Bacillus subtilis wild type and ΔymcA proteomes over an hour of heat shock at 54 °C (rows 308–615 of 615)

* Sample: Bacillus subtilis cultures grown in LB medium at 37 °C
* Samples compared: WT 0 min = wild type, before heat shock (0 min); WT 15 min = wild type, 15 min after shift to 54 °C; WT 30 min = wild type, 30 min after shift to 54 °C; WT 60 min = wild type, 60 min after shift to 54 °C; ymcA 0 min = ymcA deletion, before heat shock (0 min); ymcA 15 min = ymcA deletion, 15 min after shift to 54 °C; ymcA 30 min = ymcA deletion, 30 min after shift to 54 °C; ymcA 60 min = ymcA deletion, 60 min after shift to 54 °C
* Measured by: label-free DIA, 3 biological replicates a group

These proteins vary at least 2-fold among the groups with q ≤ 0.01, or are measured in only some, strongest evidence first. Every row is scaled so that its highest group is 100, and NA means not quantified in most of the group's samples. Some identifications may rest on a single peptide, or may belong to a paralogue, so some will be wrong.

gene_name	description	WT 0 min	WT 15 min	WT 30 min	WT 60 min	ymcA 0 min	ymcA 15 min	ymcA 30 min	ymcA 60 min
msmX	Oligosaccharides import ATP-binding protein MsmX	57	43	20	100	66	43	23	45
citA	Citrate synthase 1	100	40	45	40	40	24	24	16
xre	HTH-type transcriptional regulator Xre	31	46	58	100	31	27	48	67
yfiT	Putative metal-dependent hydrolase YfiT	100	48	30	27	39	24	19	19
fabHA	Beta-ketoacyl-[acyl-carrier-protein] synthase III 1	100	72	54	42	90	86	64	50
dbpA	ATP-dependent RNA helicase DbpA	100	63	41	33	75	54	43	32
mccB	Cystathionine gamma-lyase	29	17	72	48	31	24	100	97
yqiT	Leucine dehydrogenase	25	37	33	59	65	79	58	100
katE	Catalase-2	26	79	74	64	22	100	61	49
oppD	Oligopeptide transport ATP-binding protein OppD	81	50	57	100	67	54	38	31
fabL	Enoyl-[acyl-carrier-protein] reductase [NADPH] FabL	31	51	43	44	100	83	69	65
acoR	Acetoin dehydrogenase operon transcriptional activator AcoR	NA	47	41	100	NA	24	18	18
glcF	Probable glycolate oxidase iron-sulfur subunit	100	48	31	43	61	30	26	24
oppA	Oligopeptide-binding protein OppA	77	48	42	59	100	61	49	31
ydgJ	Uncharacterized HTH-type transcriptional regulator YdgJ	20	88	61	58	30	100	82	69
mtnE	L-glutamine--4-(methylsulfanyl)-2-oxobutanoate aminotransferase	100	NA	NA	NA	75	56	31	19
pgi	Glucose-6-phosphate isomerase	38	54	86	78	38	69	92	100
ohrR	Organic hydroperoxide resistance transcriptional regulator	NA	NA	15	8	17	100	37	31
cshB	DEAD-box ATP-dependent RNA helicase CshB	50	31	34	36	87	87	100	77
yfkA	Putative protein YfkA	33	32	34	30	100	86	87	70
argD	Acetylornithine aminotransferase	100	50	39	31	89	65	49	36
yvbT	Uncharacterized protein YvbT	51	63	54	33	92	98	100	75
ykvZ	Uncharacterized HTH-type transcriptional regulator YkvZ	20	49	65	100	NA	52	86	97
dapH	2,3,4,5-tetrahydropyridine-2,6-dicarboxylate N-acetyltransferase	37	44	56	57	88	76	81	100
ycsA	Probable tartrate dehydrogenase/decarboxylase	42	74	79	100	23	45	55	71
pksR	Polyketide synthase PksR	NA	31	NA	21	57	100	NA	83
yclP	Petrobactin import ATP-binding protein YclP	28	25	63	100	67	53	58	87
rplD	Large ribosomal subunit protein uL4	39	55	48	45	97	100	78	65
yumB	NADH dehydrogenase-like protein YumB	28	49	74	100	28	31	77	70
ydaB	Putative acyl--CoA ligase YdaB	23	72	59	64	50	100	91	55
ylbA	Uncharacterized protein YlbA	80	100	67	73	19	21	28	44
mnmA	tRNA-specific 2-thiouridylase MnmA	54	56	48	34	100	92	78	60
yxaB	General stress protein 30	33	97	100	47	18	55	50	36
gbsB	Choline dehydrogenase	100	63	78	65	38	42	32	35
speA	Arginine decarboxylase	89	56	56	33	100	76	59	52
putR	Proline-responsive transcriptional activator PutR	26	47	63	100	25	45	41	58
yozC	Uncharacterized protein YozC	NA	22	100	29	10	7	59	8
tkt	Transketolase	43	60	68	69	52	72	88	100
ywjA	Uncharacterized ABC transporter ATP-binding protein YwjA	79	46	27	36	100	59	23	31
galK	Galactokinase	47	86	100	85	35	40	42	58
spo0F	Sporulation initiation phosphotransferase F	83	97	82	100	30	62	56	77
lnrK	Transcriptional regulatory protein LnrK	100	24	13	NA	27	20	NA	NA
yhcX	Probable hydrolase YhcX	29	68	92	100	38	51	69	72
kduI	4-deoxy-L-threo-5-hexosulose-uronate ketol-isomerase	19	77	89	81	24	41	49	100
floA	Flotillin-like protein FloA	39	42	38	45	100	62	60	58
glpX	Fructose-1,6-bisphosphatase class 2	54	88	67	100	33	70	73	81
fhuC	Iron(3+)-hydroxamate import ATP-binding protein FhuC	20	25	40	74	100	61	70	73
argF	Ornithine carbamoyltransferase	100	65	56	31	99	78	51	33
ypmQ	SCO1 protein homolog	100	73	59	83	48	53	30	29
murQ	N-acetylmuramic acid 6-phosphate etherase	46	32	43	100	25	42	23	30
ytcQ	Polygalacturonan/rhamnogalacturonan-binding protein YtcQ	100	45	25	21	48	29	NA	NA
nrgB	Nitrogen regulatory PII-like protein	19	40	50	86	62	68	91	100
lutA	Lactate utilization protein A	45	60	70	100	35	29	51	66
rplV	Large ribosomal subunit protein uL22	67	49	36	32	100	81	70	57
tagV	Polyisoprenyl-teichoic acid--peptidoglycan teichoic acid transferase TagV	61	46	42	34	100	60	51	40
fliK	Probable flagellar hook-length control protein	95	50	100	85	34	NA	NA	22
sigH	RNA polymerase sigma-H factor	54	79	79	100	23	51	62	73
cheA	Chemotaxis protein CheA	85	95	80	100	83	50	33	31
pbuG	Guanine/hypoxanthine permease PbuG	100	71	49	39	76	55	48	49
mecA	Adapter protein MecA 1	33	48	47	30	100	89	79	64
bmr3	Multidrug resistance protein 3	77	50	45	29	100	75	65	54
yxkC	Uncharacterized protein YxkC	100	73	48	50	57	35	37	26
yopJ	SPbeta prophage-derived uncharacterized protein YopJ	22	29	100	77	86	59	91	67
ispG	4-hydroxy-3-methylbut-2-en-1-yl diphosphate synthase (flavodoxin)	43	44	50	42	48	74	100	85
yhxA	Uncharacterized aminotransferase YhxA	33	43	61	100	23	33	43	39
yrbE	Uncharacterized oxidoreductase YrbE	32	42	40	100	31	28	35	54
yukC	ESX secretion system protein YukC	24	33	36	66	32	30	63	100
yobT	Uncharacterized protein YobT	33	77	100	88	39	64	98	84
ykwC	Uncharacterized oxidoreductase YkwC	35	45	61	100	40	48	58	63
gpmI	2,3-bisphosphoglycerate-independent phosphoglycerate mutase	31	56	62	63	71	91	100	96
nadK2	NAD kinase 2	42	55	80	100	32	32	44	59
rplB	Large ribosomal subunit protein uL2	42	44	41	27	100	75	64	51
crh	HPr-like protein Crh	23	51	73	61	32	76	69	100
mgsA	Methylglyoxal synthase	37	64	71	100	30	63	51	79
rplO	Large ribosomal subunit protein uL15	42	51	39	34	100	84	68	53
yopI	SPbeta prophage-derived uncharacterized protein YopI	100	50	53	53	46	56	25	29
ctaC	Cytochrome c oxidase subunit 2	100	92	68	61	25	34	NA	NA
ilvD	Dihydroxy-acid dehydratase	100	55	45	50	45	47	30	26
ytrF	ABC transporter permease YtrF	100	90	51	35	85	42	54	22
glpD	Aerobic glycerol-3-phosphate dehydrogenase	100	93	63	37	98	72	55	41
dapX	Probable N-acetyl-LL-diaminopimelate aminotransferase	41	48	67	87	79	82	97	100
ribE	Riboflavin synthase	61	35	88	100	22	33	59	62
dhaS	Putative aldehyde dehydrogenase DhaS	85	88	77	100	41	36	41	39
thiI	Probable tRNA sulfurtransferase	64	51	51	46	100	100	97	82
yhfI	Probable metallo-hydrolase YhfI	34	72	76	49	26	100	72	46
xkdK	Phage-like element PBSX protein XkdK	NA	NA	30	40	32	53	45	100
rocR	Transcriptional activator RocR	66	46	79	100	31	27	45	42
gltB	Glutamate synthase [NADPH] small chain	97	86	43	100	46	38	30	48
trmFO	Methylenetetrahydrofolate--tRNA-(uracil-5-)-methyltransferase TrmFO	56	53	62	33	100	87	74	64
ycnE	Putative monooxygenase YcnE	41	69	100	58	28	29	51	39
panB	3-methyl-2-oxobutanoate hydroxymethyltransferase	38	37	47	73	57	72	66	100
rok	Repressor Rok	31	48	61	55	51	100	79	84
yokI	Toxin YokI	53	84	100	98	29	43	43	48
rocD	Ornithine aminotransferase	53	46	43	100	72	55	37	34
rodA	Peptidoglycan glycosyltransferase RodA	27	43	54	38	100	97	66	57
dltE	Uncharacterized oxidoreductase DltE	37	77	84	52	41	100	93	90
dnmA	DNA methyltransferase A	100	83	61	56	63	42	42	35
bfmBC	Dihydrolipoyl dehydrogenase	25	31	37	100	35	34	40	59
sdaAB	Probable L-serine dehydratase, beta chain	71	37	32	33	100	80	59	69
rho	Transcription termination factor Rho	87	53	54	44	100	67	58	39
yuzA	Uncharacterized membrane protein YuzA	13	100	60	78	NA	35	24	16
pdp	Pyrimidine-nucleoside phosphorylase	37	46	52	64	40	92	85	100
ykuN	Probable flavodoxin 1	NA	NA	87	75	83	27	22	100
lysS	Lysine--tRNA ligase	66	56	49	43	100	88	78	77
yqeG	Probable phosphatase YqeG	70	35	41	31	100	49	29	25
cheB	Protein-glutamate methylesterase/protein-glutamine glutaminase	100	49	69	53	57	77	34	25
ypvA	Probable ATP-dependent helicase YpvA	100	85	72	52	60	60	41	33
argG	Argininosuccinate synthase	64	45	40	29	100	71	56	44
dat	D-alanine aminotransferase	69	100	93	50	77	53	52	25
tsaB	tRNA threonylcarbamoyladenosine biosynthesis protein TsaB	35	46	41	63	100	79	64	67
sirB	Sirohydrochlorin ferrochelatase	49	42	94	100	25	30	31	61
ccdB	Protein CcdB	100	58	53	83	41	31	42	49
lipL	Octanoyl-[GcvH]:protein N-octanoyltransferase	40	44	40	26	100	89	94	80
ptsG	PTS system glucose-specific EIICBA component	91	73	58	45	100	93	79	88
speB	Agmatinase	79	60	43	29	89	100	77	62
yydB	Uncharacterized metallophosphoesterase-like protein YydB	89	64	43	76	100	45	40	34
yvcT	Probable 2-ketogluconate reductase	40	54	69	100	34	46	68	75
nagP	PTS system N-acetylglucosamine-specific EIICB component	28	45	100	67	24	27	66	77
ylyB	Uncharacterized RNA pseudouridine synthase YlyB	53	48	50	35	100	95	95	62
hag	Flagellin	100	92	92	71	38	66	38	34
guaA	GMP synthase [glutamine-hydrolyzing]	100	75	59	46	83	68	54	53
yfkO	Putative NAD(P)H nitroreductase YfkO	49	54	69	83	39	63	85	100
thrZ	Threonine--tRNA ligase 2	100	66	47	25	49	45	33	40
htpX	Protease HtpX homolog	37	48	69	74	59	72	100	87
ptsI	Phosphoenolpyruvate-protein phosphotransferase	83	77	56	47	100	85	66	62
darA	Cyclic di-AMP receptor A	33	55	92	100	37	37	52	93
katX	Catalase X	39	97	100	31	47	82	84	36
mtaB	Threonylcarbamoyladenosine tRNA methylthiotransferase MtaB	100	84	70	47	86	73	64	42
tasA	Major biofilm matrix component	86	96	90	100	33	NA	NA	NA
purD	Phosphoribosylamine--glycine ligase	47	51	60	100	39	36	39	62
rbsA	Ribose import ATP-binding protein RbsA	40	51	44	100	47	94	73	87
yvbH	Uncharacterized protein YvbH	100	89	86	63	45	50	47	39
ylaL	Uncharacterized protein YlaL	34	71	100	99	30	46	65	96
ykuU	Putative peroxiredoxin YkuU	57	66	82	83	27	51	78	100
ahpC	Alkyl hydroperoxide reductase C	49	100	84	56	37	74	88	61
codY	Global transcriptional regulator CodY	69	54	43	36	95	100	63	64
yvrP	Putative efflux system protein YvrP	100	73	44	44	60	26	27	27
mgfK	Gluconeogenesis factor	100	93	89	80	39	43	49	35
ywlF	Putative sugar phosphate isomerase YwlF	34	43	36	50	98	82	65	100
rplW	Large ribosomal subunit protein uL23	75	60	47	42	100	66	64	49
xkdM	Phage-like element PBSX protein XkdM	NA	24	23	43	49	58	29	100
lytB	Amidase enhancer	61	75	71	100	36	40	46	52
fliT	Flagellar protein FliT	79	43	55	100	28	NA	NA	NA
ydjE	Uncharacterized sugar kinase YdjE	64	70	71	100	39	33	36	44
clpX	ATP-dependent Clp protease ATP-binding subunit ClpX	49	62	68	58	100	95	99	81
yfhF	Epimerase family protein YfhF	NA	36	100	64	NA	38	27	37
mtnU	2-oxoglutaramate amidase	92	81	52	49	100	69	39	34
purA	Adenylosuccinate synthetase	100	83	85	80	56	43	46	67
albC	Putative ABC transporter ATP-binding protein AlbC	100	92	61	43	47	30	35	37
ykvS	Uncharacterized protein YkvS	35	81	100	63	35	50	95	66
cwlO	Peptidoglycan DL-endopeptidase CwlO	50	90	69	29	50	83	100	61
rpsC	Small ribosomal subunit protein uS3	56	42	44	40	100	78	57	57
hflX	GTPase HflX	72	48	64	32	100	89	93	65
atpA	ATP synthase subunit alpha	59	51	44	50	100	80	62	57
yvcJ	Nucleotide-binding protein YvcJ	38	64	76	77	55	84	100	98
pta	Phosphate acetyltransferase	83	95	100	66	37	56	75	72
tal	Transaldolase	40	63	64	100	38	67	68	84
mltG	Endolytic murein transglycosylase	43	49	62	39	74	94	94	100
dnaD	Replicative helicase loading/DNA remodeling protein DnaD	NA	NA	NA	48	100	38	29	70
rpsH	Small ribosomal subunit protein uS8	100	65	52	49	96	74	62	41
nadE	NH(3)-dependent NAD(+) synthetase	52	90	100	100	41	78	75	80
pbpX	Putative penicillin-binding protein PbpX	100	81	75	74	48	36	50	41
rsmB	Probable ribosomal RNA small subunit methyltransferase B	99	57	48	44	100	52	54	39
bshB2	Probable N-acetyl-alpha-D-glucosaminyl L-malate deacetylase 2	49	51	51	60	100	95	80	94
mnmG	tRNA uridine 5-carboxymethylaminomethyl modification enzyme MnmG	62	73	55	41	100	89	77	69
pth	Peptidyl-tRNA hydrolase	36	37	32	39	68	100	66	68
yvcD	TPR repeat-containing protein YvcD	85	31	60	NA	100	97	46	35
artM	Arginine transport ATP-binding protein ArtM	64	56	42	33	100	65	55	35
trhP1	tRNA hydroxylation protein P1	71	67	49	40	94	100	78	71
glpK	Glycerol kinase	59	52	41	41	100	74	48	51
ykgA	Uncharacterized protein YkgA	29	82	100	63	NA	33	36	32
yosC	SPbeta prophage-derived uncharacterized protein YosC	36	NA	NA	NA	86	100	34	33
nusG	Transcription termination/antitermination protein NusG	83	44	35	41	100	75	60	57
yabN	Uncharacterized protein YabN	81	55	47	46	100	70	45	45
yclJ	Uncharacterized transcriptional regulatory protein YclJ	80	53	40	55	100	68	37	31
ydiO	Type II methyltransferase M1.BsuMI	48	45	34	46	83	70	100	62
pgl	6-phosphogluconolactonase	48	54	73	100	34	65	99	92
nrnA	Bifunctional oligoribonuclease and PAP phosphatase NrnA	56	41	50	48	100	70	62	50
ycsE	5-amino-6-(5-phospho-D-ribitylamino)uracil phosphatase YcsE	72	100	93	83	36	60	74	73
ydfI	Transcriptional regulatory protein YdfI	100	59	41	38	97	51	57	29
ydjH	UPF0603 protein YdjH	84	41	36	56	100	48	35	30
hslO	33 kDa chaperonin	58	69	55	45	100	85	62	69
aspB	Aspartate aminotransferase	66	68	78	100	49	53	67	87
eno	Enolase	82	81	71	46	77	100	81	65
gntP	Gluconate permease	NA	30	48	47	30	100	80	61
yozO	Uncharacterized protein YozO	100	55	72	88	52	31	45	47
ytrB	ABC transporter ATP-binding protein YtrB	100	54	47	46	60	48	35	34
rsbX	Phosphoserine phosphatase RsbX	31	86	81	63	43	71	100	54
yhcH	Uncharacterized ABC transporter ATP-binding protein YhcH	100	54	40	42	41	32	44	30
rpsB	Small ribosomal subunit protein uS2	67	49	48	35	100	77	75	62
glcD	Glycolate oxidase subunit GlcD	100	70	56	59	99	46	52	35
pgdS	Gamma-DL-glutamyl hydrolase	90	64	57	100	40	32	48	NA
ybxB	Uncharacterized protein YbxB	63	81	89	100	32	44	48	63
tcdA	tRNA threonylcarbamoyladenosine dehydratase	42	38	38	38	52	66	100	85
mleA	NAD-dependent malic enzyme 1	62	87	100	85	41	57	64	96
yojN	Uncharacterized protein YojN	36	49	63	60	43	56	65	100
trpB	Tryptophan synthase beta chain	NA	NA	NA	NA	100	64	49	49
cheW	Chemotaxis protein CheW	89	67	69	100	58	41	49	40
ychF	Ribosome-binding ATPase YchF	92	78	55	34	96	100	80	64
gntK	Gluconokinase	38	61	61	50	42	100	78	67
yvcA	Putative lipoprotein YvcA	49	38	47	100	62	39	48	77
dynA	Dynamin-like protein A	90	61	71	100	37	32	49	44
pyc	Pyruvate carboxylase	58	56	81	100	50	48	66	96
msrB	Peptide methionine sulfoxide reductase MsrB	43	34	87	100	53	51	62	79
scmP	N-acetylcysteine deacetylase	77	77	69	100	34	43	42	65
bdhA	(R,R)-butanediol dehydrogenase	39	53	65	100	43	42	55	79
rpsM	Small ribosomal subunit protein uS13	62	48	38	41	100	81	80	70
nrdE	Ribonucleoside-diphosphate reductase subunit alpha	100	81	67	54	88	77	67	49
yddR	UPF0173 protein YddR	NA	NA	NA	NA	46	100	NA	9
mcpB	Methyl-accepting chemotaxis protein McpB	100	94	72	74	66	42	43	35
gcvT	Aminomethyltransferase	37	38	46	96	100	76	51	48
purK	N5-carboxyaminoimidazole ribonucleotide synthase	50	49	76	100	46	44	70	95
gcvPB	Probable glycine dehydrogenase (decarboxylating) subunit 2	44	38	49	100	100	80	61	49
sigW	ECF RNA polymerase sigma factor SigW	98	45	35	45	100	44	38	41
ysdC	Putative aminopeptidase YsdC	34	38	36	55	82	100	65	69
yjlD	NADH dehydrogenase-like protein YjlD	47	38	63	43	91	86	90	100
glyQ	Glycine--tRNA ligase alpha subunit	100	73	60	60	56	51	40	55
ytoQ	Uncharacterized protein YtoQ	44	83	100	96	38	63	91	94
glyA	Serine hydroxymethyltransferase	72	69	92	100	52	49	51	60
ydbJ	Uncharacterized ABC transporter ATP-binding protein YdbJ	51	58	37	42	100	88	82	66
ydbN	Uncharacterized protein YdbN	NA	NA	33	16	37	10	100	63
trxB	Thioredoxin reductase	53	66	64	50	51	100	100	86
ridA	2-iminobutanoate/2-iminopropanoate deaminase	86	99	100	87	56	63	38	64
ymfM	Uncharacterized membrane protein YmfM	68	70	79	77	43	57	74	100
ppnKA	NAD kinase 1	44	48	71	76	42	74	84	100
nagZ	Beta-hexosaminidase	100	73	29	62	NA	NA	NA	NA
tuf	Elongation factor Tu	50	73	69	70	88	100	84	91
msrA	Peptide methionine sulfoxide reductase MsrA	35	57	90	100	36	41	70	79
ftsX	Cell division protein FtsX	69	46	39	38	87	100	68	71
recA	Protein RecA	52	55	55	43	52	71	92	100
gtaB	UTP--glucose-1-phosphate uridylyltransferase	49	85	93	94	61	97	87	100
mtnA	Methylthioribose-1-phosphate isomerase	100	64	85	96	94	96	85	36
ytpQ	UPF0354 protein YtpQ	57	79	100	88	39	67	78	81
cshA	DEAD-box ATP-dependent RNA helicase CshA	75	59	56	43	100	72	86	64
nrdF	Ribonucleoside-diphosphate reductase subunit beta	100	89	78	40	71	84	51	53
topB	DNA topoisomerase 3	59	62	57	41	100	86	79	63
rex	Redox-sensing transcriptional repressor Rex	49	52	40	46	72	100	84	77
pdxK	Pyridoxine kinase	42	47	70	62	53	83	100	84
ywgA	Uncharacterized protein YwgA	79	51	96	100	80	37	55	77
recJ	Single-stranded-DNA-specific exonuclease RecJ	64	46	47	40	100	58	84	64
rpsG	Small ribosomal subunit protein uS7	82	74	68	46	100	87	77	61
rplP	Large ribosomal subunit protein uL16	96	88	55	47	100	93	67	51
rpsS	Small ribosomal subunit protein uS19	69	59	54	40	90	100	92	77
pbpE	Penicillin-binding protein 4*	100	68	51	52	62	66	50	38
yjbM	GTP pyrophosphokinase YjbM	54	57	96	100	61	40	69	69
yxjI	Uncharacterized protein YxjI	100	61	55	43	71	56	53	43
yugG	Uncharacterized HTH-type transcriptional regulator YugG	100	96	83	63	50	47	52	41
rsbT	Serine/threonine-protein kinase RsbT	72	94	96	91	40	79	100	92
tmk	Thymidylate kinase	45	59	62	62	100	95	76	80
ytwF	Putative sulfurtransferase YtwF	63	84	65	43	45	97	93	100
yeeB	Putative ATP-dependent helicase YeeB	93	76	82	71	100	65	59	49
moaA	GTP 3',8-cyclase	46	72	75	43	62	100	94	73
ypgQ	Uncharacterized protein YpgQ	61	66	100	83	38	51	49	41
metAA	Homoserine O-acetyltransferase	44	60	79	100	56	44	67	79
yqiK	Uncharacterized protein YqiK	45	56	91	89	42	43	100	95
yybO	Uncharacterized transporter YybO	NA	40	30	26	NA	100	59	71
ywhC	Putative zinc metalloprotease YwhC	100	72	47	50	61	63	56	46
yceC	Stress response protein SCP2	59	79	84	88	48	72	87	100
sufS	Cysteine desulfurase SufS	47	55	63	69	82	100	90	88
rpmA	Large ribosomal subunit protein bL27	100	82	74	49	83	82	86	66
ycdA	Uncharacterized lipoprotein YcdA	57	44	42	84	94	77	71	100
fumC	Fumarate hydratase class II	69	65	70	100	44	48	50	66
yfmR	Uncharacterized ABC transporter ATP-binding protein YfmR	75	72	68	46	91	92	100	66
resD	Transcriptional regulatory protein ResD	100	43	42	55	50	52	58	83
ywhA	Uncharacterized HTH-type transcriptional regulator YwhA	53	100	83	82	40	72	86	93
ywrC	Uncharacterized HTH-type transcriptional regulator YwrC	100	93	72	76	88	53	44	51
exoA	Exodeoxyribonuclease	51	NA	NA	NA	100	41	NA	NA
nusA	Transcription termination/antitermination protein NusA	100	61	55	49	70	60	53	50
maeA	NAD-dependent malic enzyme 2	42	54	50	55	70	100	62	77
rnjB	Ribonuclease J2	75	56	60	50	100	69	67	67
addA	ATP-dependent helicase/nuclease subunit A	56	95	100	100	45	64	94	80
ynbB	Uncharacterized protein YnbB	93	64	63	45	100	89	67	52
leuS	Leucine--tRNA ligase	78	59	52	47	100	83	80	72
rplS	Large ribosomal subunit protein bL19	100	76	62	47	83	77	70	52
yqfW	Putative nucleotidase YqfW	NA	NA	NA	NA	100	53	33	21
ypgR	Uncharacterized protein YpgR	57	71	81	67	48	81	100	93
yrzF	Putative serine/threonine-protein kinase YrzF	NA	42	NA	NA	51	100	63	31
yjbK	Putative triphosphatase YjbK	100	41	48	63	56	51	53	56
rplA	Large ribosomal subunit protein uL1	56	69	59	47	100	85	77	64
ytpR	Putative tRNA-binding protein YtpR	85	78	56	43	52	100	94	76
rplM	Large ribosomal subunit protein uL13	46	51	43	48	100	76	66	60
rplJ	Large ribosomal subunit protein uL10	79	58	55	48	100	76	49	47
ygaF	Peroxiredoxin Bcp	62	100	77	96	44	60	67	76
yhfE	Putative aminopeptidase YhfE	46	54	58	80	43	55	100	95
yabB	Probable RNA methyltransferase YabB	56	66	51	49	100	94	81	72
qoxA	Quinol oxidase subunit 2	79	61	52	48	100	85	62	61
plsY	Glycerol-3-phosphate acyltransferase	28	NA	NA	43	52	100	88	87
pncA	Uncharacterized isochorismatase family protein PncA	47	54	52	56	47	43	78	100
yfiY	Probable siderophore-binding lipoprotein YfiY	59	48	56	78	100	63	56	57
deoC	Deoxyribose-phosphate aldolase	56	53	47	54	81	78	100	81
pepF	Oligopeptidase PepF	56	76	100	75	46	66	82	79
cinA	Putative competence-damage inducible protein	67	51	45	86	67	75	69	100
ylxG	FlaA locus uncharacterized protein YlxG	25	NA	44	100	25	64	NA	96
yrrS	Uncharacterized membrane protein YrrS	46	56	86	92	54	58	97	100
ispA	Farnesyl diphosphate synthase	88	58	92	46	87	100	77	54
thyA2	Thymidylate synthase 2	100	39	48	21	49	47	28	NA
cgoX	Coproporphyrinogen III oxidase	100	91	71	53	71	68	62	47
lutP	L-lactate permease	78	57	59	100	88	70	66	48
iscS2	Putative cysteine desulfurase IscS 2	NA	39	89	72	100	98	94	78
udk	Uridine kinase	95	56	49	52	100	91	73	72
ykzS	Uncharacterized protein YkzS	NA	NA	NA	NA	NA	24	96	100
yqgT	Uncharacterized protein YqgT	60	77	84	80	NA	34	75	100
ydhI	Uncharacterized protein YdhI	NA	55	100	56	66	38	56	65
yugU	UPF0047 protein YugU	NA	52	100	96	NA	44	42	51
trpA	Tryptophan synthase alpha chain	NA	NA	NA	NA	98	74	100	99
ywtG	Putative metabolite transport protein YwtG	NA	67	100	55	NA	76	66	53
tcyB	L-cystine transport system permease protein TcyB	NA	NA	NA	NA	80	100	83	55
yqhB	UPF0053 protein YqhB	NA	89	100	69	NA	71	93	80